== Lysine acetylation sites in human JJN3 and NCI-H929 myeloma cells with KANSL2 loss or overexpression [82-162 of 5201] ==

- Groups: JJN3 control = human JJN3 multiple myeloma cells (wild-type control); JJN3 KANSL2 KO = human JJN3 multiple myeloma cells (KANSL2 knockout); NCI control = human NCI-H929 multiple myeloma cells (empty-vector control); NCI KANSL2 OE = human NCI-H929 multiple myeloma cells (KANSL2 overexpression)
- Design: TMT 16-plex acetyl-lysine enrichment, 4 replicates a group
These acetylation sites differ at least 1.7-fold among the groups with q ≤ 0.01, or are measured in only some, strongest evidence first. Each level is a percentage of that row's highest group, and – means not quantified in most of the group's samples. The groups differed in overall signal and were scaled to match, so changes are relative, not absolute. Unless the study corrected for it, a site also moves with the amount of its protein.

Gene name,Site,Protein id,JJN3 control,JJN3 KANSL2 KO,NCI control,NCI KANSL2 OE
DNAJC1,K209,Q96KC8,10,13,98,100
ARNT,K58,P27540,62,100,15,17
AHNAK,K1268,Q09666,66,100,14,17
PACSIN1,K194,Q9BY11,12,13,100,87
GCAT,K368,O75600,100,87,13,11
ALMS1,K3058,Q8TCU4,77,100,8,9
IFI16,K190,Q16666,20,13,100,98
GCAT,K187,O75600,100,88,15,13
HMGN2,K14,P05204,92,100,12,6
SERF2,K23,P84101,71,100,13,13
CD48,K140,P09326,8,9,100,79
DPYD,K384,Q12882,100,72,13,12
GFRA2,K435,O00451,69,100,10,10
IL16,K1168,Q14005,80,100,18,17
ALDOC,K153,P09972,79,100,20,16
KIAA1143,K36,Q96AT1,74,100,13,15
GLS,K311,O94925,16,18,98,100
RAPH1,K250,Q70E73,14,20,93,100
RTCB,K496,Q9Y3I0,100,94,16,10
CARMIL2,K1105,Q6F5E8,70,100,14,13
UQCRH,K85,P07919,75,100,10,6
ALDH5A1,K118,P51649,13,13,100,92
AHNAK,K5858,Q09666,75,100,14,16
ALDH5A1,K391,P51649,14,13,100,88
TNRC18,K1893,O15417,91,100,17,15
NSD2,K565,O96028,14,13,100,88
LRRFIP1,K314,Q32MZ4,85,100,14,16
TMEM120B,K58,A0PK00,15,14,99,100
ACADM,K256,P11310,19,16,100,78
COTL1,K126,Q14019,71,100,15,14
UAP1,K282,Q16222,11,7,88,100
EDEM3,K555,Q9BZQ6,20,14,100,83
PPP4R3C,K167,Q6ZMV5,15,14,87,100
MEF2D,K23,Q14814,18,17,100,95
PTDSS1,K472,P48651,100,95,15,14
MAX,K24,P61244,59,100,15,17
RGS1,K24,Q08116,100,87,17,15
PTK2B,K973,Q14289,82,100,14,16
NSD2,K214,O96028,16,16,100,89
CNOT1,K1063,A5YKK6,62,100,15,15
LONP1,K898,P36776,17,14,100,91
MKI67,K2741,P46013,100,86,12,11
ALDH1L2,K903,Q3SY69,10,12,100,93
KHDRBS3,K152,O75525,79,100,17,15
PCLAF,K93,Q15004,67,100,13,20
MYC,K163,P01106,100,87,17,17
CD48,K80,P09326,14,11,100,83
FASN,K673,P49327,86,100,17,20
NSD2,K425,O96028,13,12,99,100
JADE2,K47,Q9NQC1,83,100,16,17
NUDT21,K23,O43809,78,100,18,16
JADE2,K32,Q9NQC1,85,100,13,14
IFI16,K400,Q16666,25,16,89,100
ARHGDIB,K175,P52566,100,96,16,17
AIFM1,K278,O95831,17,17,100,86
ELOF1,K38,P60002,12,9,89,100
EIF2S3,K125,P41091,16,18,100,93
H1-10,K75,Q92522,19,18,93,100
SMARCC1,K854,Q92922,52,100,16,7
HEATR3,K148,Q7Z4Q2,74,100,11,16
GCAT,K193,O75600,100,82,12,13
CDKN1C,K265,P49918,100,85,16,19
ALDH5A1,K411,P51649,18,16,97,100
UAP1,K152,Q16222,14,18,89,100
PSME3IP1,K139,Q9GZU8,81,100,12,12
TBL1XR1,K102,Q9BZK7,63,100,18,18
HELZ2,K1816,Q9BYK8,12,15,69,100
MNX1,K342,P50219,94,100,9,12
ACADSB,K70,P45954,19,15,100,89
C4A,K749,P0C0L4,12,12,100,87
ZNF703,K141,Q9H7S9,54,100,18,17
SYAP1,K70,Q96A49,100,93,13,16
UCHL1,K71,P09936,11,11,98,100
AHNAK,K5767,Q09666,86,100,22,19
MZB1,K181,Q8WU39,8,5,100,85
MAGEA4,K133,P43358,17,19,100,100
PFKM,K107,P08237,19,16,91,100
GLS,K130,O94925,11,11,100,90
KARS1,K36,Q15046,67,100,17,18
PACSIN1,K208,Q9BY11,11,11,100,84
ALDH1L2,K411,Q3SY69,19,12,100,82